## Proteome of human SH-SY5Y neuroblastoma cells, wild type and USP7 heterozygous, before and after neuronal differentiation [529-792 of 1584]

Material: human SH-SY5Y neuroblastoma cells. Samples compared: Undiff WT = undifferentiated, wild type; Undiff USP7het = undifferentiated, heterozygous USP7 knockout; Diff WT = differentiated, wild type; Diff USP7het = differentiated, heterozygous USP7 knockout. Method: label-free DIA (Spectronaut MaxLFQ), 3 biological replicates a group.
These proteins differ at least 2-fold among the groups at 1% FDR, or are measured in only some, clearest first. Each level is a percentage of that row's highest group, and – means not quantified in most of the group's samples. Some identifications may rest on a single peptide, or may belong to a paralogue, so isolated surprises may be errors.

gene,description,Undiff WT,Undiff USP7het,Diff WT,Diff USP7het
TFAP2B,Transcription factor AP-2-beta,100,44,50,28
CHD7,Chromodomain-helicase-DNA-binding protein 7,39,26,85,100
KHDRBS3,"KH domain-containing, RNA-binding, signal transduction-associated protein 3",52,100,55,29
NOL6,Nucleolar protein 6,89,100,27,36
CCT2,T-complex protein 1 subunit beta,100,85,61,46
KATNAL1,Katanin p60 ATPase-containing subunit A-like 1,29,49,90,100
FLNB,Filamin-B,77,100,41,67
ITGA1,Integrin alpha-1,90,100,33,55
CFDP1,Craniofacial development protein 1,51,29,100,68
SELENOM,Selenoprotein M,12,34,91,100
RB1,Retinoblastoma-associated protein,100,81,41,28
PANX1,Pannexin-1,25,19,100,68
RAB8B,Ras-related protein Rab-8B,37,44,92,100
CHAF1B,Chromatin assembly factor 1 subunit B,100,71,48,30
PNO1,RNA-binding protein PNO1,75,100,27,35
ALDH7A1,Alpha-aminoadipic semialdehyde dehydrogenase,47,46,100,89
TBC1D13,TBC1 domain family member 13,35,37,74,100
PSEN1,Presenilin-1,27,34,81,100
FBXO2,F-box only protein 2,–,19,100,86
NME2,Nucleoside diphosphate kinase B,100,83,51,43
MTR,Methionine synthase,100,89,35,41
ACE,Angiotensin-converting enzyme,37,100,–,23
PAFAH1B3,Platelet-activating factor acetylhydrolase IB subunit alpha1,48,47,100,98
PTPN12,Tyrosine-protein phosphatase non-receptor type 12,47,39,100,90
ACY1,Aminoacylase-1,100,100,32,40
TRIO,Triple functional domain protein,70,100,35,44
SLC25A1,"Tricarboxylate transport protein, mitochondrial",40,51,100,85
TMEM184C,Transmembrane protein 184C,31,35,81,100
MYO1B,Unconventional myosin-Ib,100,97,54,47
ELAC2,Zinc phosphodiesterase ELAC protein 2,100,91,48,40
ARL8A,ADP-ribosylation factor-like protein 8A,39,46,100,88
RBM19,Probable RNA-binding protein 19,97,100,27,78
PRKAG1,5'-AMP-activated protein kinase subunit gamma-1,63,100,34,52
TSR1,Pre-rRNA-processing protein TSR1 homolog,100,95,47,39
SLC5A6,Sodium-dependent multivitamin transporter,85,100,26,26
MDN1,Midasin,100,86,43,39
SPAST,Spastin,27,36,70,100
UBE2T,Ubiquitin-conjugating enzyme E2 T,100,79,60,36
PPA1,Inorganic pyrophosphatase,100,76,52,43
NPEPPS,Puromycin-sensitive aminopeptidase,49,46,100,91
BIN1,Myc box-dependent-interacting protein 1,98,100,32,63
VPS37C,Vacuolar protein sorting-associated protein 37C,23,35,60,100
SH3PXD2A,SH3 and PX domain-containing protein 2A,81,100,57,30
PA2G4,Proliferation-associated protein 2G4,100,91,52,46
PPP3CB,Serine/threonine-protein phosphatase 2B catalytic subunit beta isoform,17,–,87,100
NES,Nestin,48,44,67,100
APOL2,Apolipoprotein L2,13,51,56,100
ARHGAP42,Rho GTPase-activating protein 42,20,100,19,97
ETF1,Eukaryotic peptide chain release factor subunit 1,99,100,45,41
DNASE2,Deoxyribonuclease-2-alpha,15,–,100,90
LDHB,L-lactate dehydrogenase B chain,100,83,45,46
NDRG1,Protein NDRG1,22,75,33,100
RPL17,Large ribosomal subunit protein uL22,100,97,70,46
COLEC11,Collectin-11,88,100,31,32
CCT8,T-complex protein 1 subunit theta,100,91,50,48
RPL18A,Large ribosomal subunit protein eL20,100,94,52,41
ATAT1,Alpha-tubulin N-acetyltransferase 1,26,43,100,78
ABHD11,sn-1-specific diacylglycerol lipase ABHD11,100,100,35,58
GSS,Glutathione synthetase,44,57,98,100
TOM1,Target of Myb1 membrane trafficking protein,32,41,78,100
GAP43,Neuromodulin,36,100,47,35
GNAZ,Guanine nucleotide-binding protein G(z) subunit alpha,–,26,100,93
GATA4,Transcription factor GATA-4,97,100,–,25
POLRMT,"DNA-directed RNA polymerase, mitochondrial",100,82,25,35
FNBP1L,Formin-binding protein 1-like,46,42,100,97
AVL9,Late secretory pathway protein AVL9 homolog,36,41,100,99
NOC4L,Nucleolar complex protein 4 homolog,93,100,34,33
SRPRA,Signal recognition particle receptor subunit alpha,98,100,44,45
GPX1,Glutathione peroxidase 1,47,42,95,100
NGDN,"Isoform of Q8NEJ9, Neuroguidin",100,98,33,31
SEPTIN5,Septin-5,35,34,100,96
RPS19BP1,Active regulator of SIRT1,98,100,35,25
ZNF655,Zinc finger protein 655,12,26,34,100
MCM7,DNA replication licensing factor MCM7,100,80,56,45
MCCC1,"Methylcrotonoyl-CoA carboxylase subunit alpha, mitochondrial",80,100,34,40
LYAR,Cell growth-regulating nucleolar protein,100,58,30,41
OCC1,Overexpressed in colon carcinoma 1 protein,82,100,21,44
DHCR7,7-dehydrocholesterol reductase,37,49,100,79
DICER1,Endoribonuclease Dicer,13,25,56,100
SLX9,Ribosome biogenesis protein SLX9 homolog,84,100,27,–
APP,Amyloid-beta precursor protein,39,44,100,77
GNAI1,Guanine nucleotide-binding protein G(i) subunit alpha-1,81,100,40,41
WDR36,WD repeat-containing protein 36,100,95,43,40
CRYM,Ketimine reductase mu-crystallin,100,39,26,43
LSM8,U6 snRNA-associated Sm-like protein LSm8,44,42,96,100
SLC41A3,Solute carrier family 41 member 3,22,38,100,96
MCM5,DNA replication licensing factor MCM5,100,83,59,46
ZC2HC1A,Zinc finger C2HC domain-containing protein 1A,39,33,100,58
DYNLL2,"Dynein light chain 2, cytoplasmic",48,36,100,87
GALK1,Galactokinase,100,87,36,41
GGPS1,Geranylgeranyl pyrophosphate synthase,44,40,95,100
EPHB4,Ephrin type-B receptor 4,80,100,–,31
DDX18,ATP-dependent RNA helicase DDX18,100,78,45,43
KCTD1,BTB/POZ domain-containing protein KCTD1,23,23,100,95
HOMER3,Homer protein homolog 3,17,55,49,100
AKT3,RAC-gamma serine/threonine-protein kinase,39,41,97,100
B2M,Beta-2-microglobulin,77,100,31,22
STK33,Serine/threonine-protein kinase 33,–,22,71,100
PLIN2,Perilipin-2,–,–,100,13
ACTG1,"Actin, cytoplasmic 2",25,33,26,100
PYCR1,"Pyrroline-5-carboxylate reductase 1, mitochondrial",100,78,41,41
ECE1,Endothelin-converting enzyme 1,71,100,22,29
GRAMD1A,Protein Aster-A,17,69,100,86
SV2A,Synaptic vesicle glycoprotein 2A,35,24,100,41
GPAT4,Glycerol-3-phosphate acyltransferase 4,45,38,100,94
GSR,"Glutathione reductase, mitochondrial",42,58,97,100
CCNDBP1,Cyclin-D1-binding protein 1,100,14,–,–
DNTTIP2,Deoxynucleotidyltransferase terminal-interacting protein 2,100,93,53,37
TMEM87B,Transmembrane protein 87B,80,100,–,22
FAM107B,Protein FAM107B,83,100,39,38
MTAP,S-methyl-5'-thioadenosine phosphorylase,100,99,42,52
NR2F1,COUP transcription factor 1,47,38,100,91
DAPK3,Death-associated protein kinase 3,100,99,21,28
MAP4K4,Mitogen-activated protein kinase kinase kinase kinase 4,36,43,93,100
EDC4,Enhancer of mRNA-decapping protein 4,56,46,100,85
PPIC,Peptidyl-prolyl cis-trans isomerase C,66,100,32,43
HSP90AB2P,Putative heat shock protein HSP 90-beta 2,100,82,62,10
NDUFA11,NADH dehydrogenase [ubiquinone] 1 alpha subcomplex subunit 11,68,100,34,50
ERCC6L,DNA excision repair protein ERCC-6-like,100,51,42,28
RAB39B,Ras-related protein Rab-39B,22,33,100,90
EEF1A1,"Isoform of P68104, Elongation factor 1-alpha",100,92,60,49
TXNDC5,Thioredoxin domain-containing protein 5,100,97,52,48
CNTNAP1,Contactin-associated protein 1,49,100,30,40
KPNA2,Importin subunit alpha-1,100,80,64,42
NIP7,60S ribosome subunit biogenesis protein NIP7 homolog,66,100,23,32
GRIPAP1,GRIP1-associated protein 1,37,40,100,98
GPI,Glucose-6-phosphate isomerase,100,79,52,47
CDK6,Cyclin-dependent kinase 6,47,50,91,100
NUDCD1,NudC domain-containing protein 1,100,84,53,45
RPN2,Dolichyl-diphosphooligosaccharide--protein glycosyltransferase subunit 2,94,100,51,50
CAMLG,Guided entry of tail-anchored proteins factor CAMLG,16,43,82,100
C8orf82,UPF0598 protein C8orf82,34,43,99,100
KRTCAP2,Dolichyl-diphosphooligosaccharide--protein glycosyltransferase subunit KCP2,65,100,24,28
EIF2S3,Eukaryotic translation initiation factor 2 subunit 3,99,100,56,49
LYSMD1,LysM and putative peptidoglycan-binding domain-containing protein 1,33,43,88,100
SGPL1,Sphingosine-1-phosphate lyase 1,49,45,100,79
TOM1L2,TOM1-like protein 2,28,33,93,100
SCRN1,Secernin-1,49,43,91,100
LYPLA2,Acyl-protein thioesterase 2,56,45,92,100
ZMIZ1,Zinc finger MIZ domain-containing protein 1,42,33,90,100
LRRC41,Leucine-rich repeat-containing protein 41,100,97,29,43
TYMS,Thymidylate synthase,100,86,59,41
PRPS2,Ribose-phosphate pyrophosphokinase 2,100,78,32,30
SERBP1,SERPINE1 mRNA-binding protein 1,100,85,58,45
RRP9,U3 small nucleolar RNA-interacting protein 2,84,100,43,35
PDZRN3,E3 ubiquitin-protein ligase PDZRN3,37,100,94,96
PITPNB,Phosphatidylinositol transfer protein beta isoform,100,90,52,43
VAV2,Guanine nucleotide exchange factor VAV2,84,100,27,35
MAOB,Amine oxidase [flavin-containing] B,100,21,86,67
RBSN,Rabenosyn-5,28,20,93,100
LRRC58,Leucine-rich repeat-containing protein 58,78,100,33,35
POLR1E,DNA-directed RNA polymerase I subunit RPA49,95,100,46,36
EXOSC2,Exosome complex component RRP4,100,89,37,41
ACTN1,Alpha-actinin-1,82,100,43,45
IKBIP,Inhibitor of nuclear factor kappa-B kinase-interacting protein,77,100,44,38
EVL,Ena/VASP-like protein,–,23,99,100
SYNGR3,Synaptogyrin-3,23,41,95,100
PDP1,"[Pyruvate dehydrogenase [acetyl-transferring]]-phosphatase 1, mitochondrial",32,39,87,100
RPS26,Small ribosomal subunit protein eS26,100,100,38,53
MLLT1,Protein ENL,98,100,27,23
NDUFB5,"NADH dehydrogenase [ubiquinone] 1 beta subcomplex subunit 5, mitochondrial",82,100,46,36
GALNT2,Polypeptide N-acetylgalactosaminyltransferase 2,45,51,100,99
CCT4,T-complex protein 1 subunit delta,100,84,56,49
PHF6,PHD finger protein 6,100,78,52,28
C8orf33,UPF0488 protein C8orf33,99,100,39,34
EPM2AIP1,EPM2A-interacting protein 1,42,47,100,95
SLC16A1,Monocarboxylate transporter 1,100,94,37,37
CYGB,Cytoglobin,100,63,30,40
PDPK1,3-phosphoinositide-dependent protein kinase 1,33,54,100,95
WIPI2,WD repeat domain phosphoinositide-interacting protein 2,31,73,81,100
GAA,Lysosomal alpha-glucosidase,44,45,97,100
ISCA2,"Iron-sulfur cluster assembly 2 homolog, mitochondrial",39,43,70,100
PDK2,"[Pyruvate dehydrogenase (acetyl-transferring)] kinase isozyme 2, mitochondrial",14,31,49,100
GLT8D1,Glycosyltransferase 8 domain-containing protein 1,23,23,82,100
DERPC,Decreased expression in renal and prostate cancer protein,39,34,100,80
ZNF358,Zinc finger protein 358,17,–,77,100
C11orf54,Ester hydrolase C11orf54,42,43,82,100
BORCS5,BLOC-1-related complex subunit 5,34,41,96,100
LAMC1,Laminin subunit gamma-1,42,44,84,100
UQCRQ,Cytochrome b-c1 complex subunit 8,44,38,100,74
RRAS2,Ras-related protein R-Ras2,56,100,29,41
FAU,Ubiquitin-like FUBI-ribosomal protein eS30 fusion protein,70,37,100,52
UNC13B,Protein unc-13 homolog B,25,30,100,97
SCARF2,Scavenger receptor class F member 2,85,100,52,27
SLC12A9,Solute carrier family 12 member 9,35,47,76,100
BAG1,BAG family molecular chaperone regulator 1,35,40,100,69
TMSB10,Thymosin beta-10,45,52,92,100
ALS2,"Isoform of Q96Q42, Alsin",24,38,92,100
TMEM87A,Transmembrane protein 87A,93,100,15,–
SLC25A4,ADP/ATP translocase 1,47,51,99,100
VAT1,Synaptic vesicle membrane protein VAT-1 homolog,50,54,100,87
TIMM10,Mitochondrial import inner membrane translocase subunit Tim10,30,33,65,100
XPNPEP1,Xaa-Pro aminopeptidase 1,52,48,100,96
NENF,Neudesin,50,62,86,100
RNPC3,RNA-binding region-containing protein 3,81,100,33,52
AAK1,"Isoform of Q2M2I8, AP2-associated protein kinase 1",57,100,41,48
RANBP6,Ran-binding protein 6,13,14,25,100
SYNGR2,Synaptogyrin-2,39,100,33,77
CCT3,T-complex protein 1 subunit gamma,100,87,60,49
TPX2,Targeting protein for Xklp2,100,66,49,29
NKIRAS2,NF-kappa-B inhibitor-interacting Ras-like protein 2,31,38,91,100
AP1S2,"Isoform of P56377, AP complex subunit sigma",47,36,100,84
NDUFV3,"NADH dehydrogenase [ubiquinone] flavoprotein 3, mitochondrial",74,100,40,39
LSM14B,Protein LSM14 homolog B,35,47,100,90
GDAP1L1,Ganglioside-induced differentiation-associated protein 1-like 1,–,–,100,32
PIN1,Peptidyl-prolyl cis-trans isomerase NIMA-interacting 1,53,48,95,100
LIMA1,LIM domain and actin-binding protein 1,100,85,54,48
PCBP3,Poly(rC)-binding protein 3,46,34,100,81
WDR1,WD repeat-containing protein 1,90,100,54,50
NOP2,28S rRNA (cytosine(4447)-C(5))-methyltransferase,100,89,52,48
RPL23,Large ribosomal subunit protein uL14,100,86,62,43
JPT1,Jupiter microtubule associated homolog 1,67,47,100,78
TACO1,Translational activator of cytochrome c oxidase 1,80,100,38,47
CLN5,Bis(monoacylglycero)phosphate synthase CLN5,27,39,88,100
ANTXR2,Anthrax toxin receptor 2,43,56,83,100
HSPBP1,Hsp70-binding protein 1,96,100,38,44
GPD2,"Glycerol-3-phosphate dehydrogenase, mitochondrial",100,84,45,51
H2AZ1/H2AZ2,Histone H2A.Z,100,61,81,41
GLS,"Glutaminase kidney isoform, mitochondrial",100,82,65,46
BCL2L1,Bcl-2-like protein 1,29,28,75,100
EIF3B,Eukaryotic translation initiation factor 3 subunit B,100,85,59,50
MTFP1,Mitochondrial fission process protein 1,100,87,30,31
WDR43,WD repeat-containing protein 43,100,100,47,47
ROR1,Inactive tyrosine-protein kinase transmembrane receptor ROR1,33,23,100,93
MCM2,DNA replication licensing factor MCM2,100,88,54,48
DDX39A,ATP-dependent RNA helicase DDX39A,100,86,37,40
EIF3E,Eukaryotic translation initiation factor 3 subunit E,100,84,52,48
GLIPR2,Golgi-associated plant pathogenesis-related protein 1,35,47,97,100
EIF2A,Eukaryotic translation initiation factor 2A,100,89,47,51
PCID2,PCI domain-containing protein 2,75,100,29,37
PLPP6,Polyisoprenoid diphosphate/phosphate phosphohydrolase PLPP6,26,21,91,100
EIF3D,Eukaryotic translation initiation factor 3 subunit D,100,85,59,47
TSC1,Hamartin,17,34,68,100
CBX2,Chromobox protein homolog 2,42,45,84,100
MAGED1,Melanoma-associated antigen D1,26,23,100,60
GGCX,Vitamin K-dependent gamma-carboxylase,83,100,–,20
TAX1BP3,Tax1-binding protein 3,37,85,14,100
CLUH,"Isoform of O75153, Clustered mitochondria protein homolog",96,100,54,48
ZNF579,Zinc finger protein 579,17,–,100,75
CPLX1,Complexin-1,–,–,100,17
PALM3,Paralemmin-3,26,15,36,100
TSC22D4,TSC22 domain family protein 4,34,57,90,100
STAT3,"Isoform of P40763, Signal transducer and activator of transcription",64,100,42,62
DSTN,Destrin,74,100,39,48
CTTNBP2NL,CTTNBP2 N-terminal-like protein,44,49,100,91
UTP20,Small subunit processome component 20 homolog,89,100,43,41
RALGAPB,Ral GTPase-activating protein subunit beta,39,42,92,100
ABCF1,ATP-binding cassette sub-family F member 1,100,87,58,47
PFKM,"ATP-dependent 6-phosphofructokinase, muscle type",100,94,57,50
ITPR1,"Inositol 1,4,5-trisphosphate-gated calcium channel ITPR1",100,100,39,49
STAG2,Cohesin subunit SA-2,100,90,47,52
RNF220,E3 ubiquitin-protein ligase RNF220,64,27,100,90
RWDD4,RWD domain-containing protein 4,100,82,51,22
RAB6C,Ras-related protein Rab-6C,100,27,–,–
CRAT,Carnitine O-acetyltransferase,41,55,73,100
NKX2-8/NKX2-2,Homeobox protein Nkx-2.8,31,33,86,100
UBE2A,Ubiquitin-conjugating enzyme E2 A,97,100,100,16
UMPS,Uridine 5'-monophosphate synthase,100,91,57,47
ZNF22,Zinc finger protein 22,30,–,100,64
TTC33,Tetratricopeptide repeat protein 33,13,26,42,100
RPS11,Small ribosomal subunit protein uS17,100,89,59,48
TNKS1BP1,182 kDa tankyrase-1-binding protein,93,100,59,46
MCL1,Induced myeloid leukemia cell differentiation protein Mcl-1,19,–,100,45
NAB2,NGFI-A-binding protein 2,80,100,32,36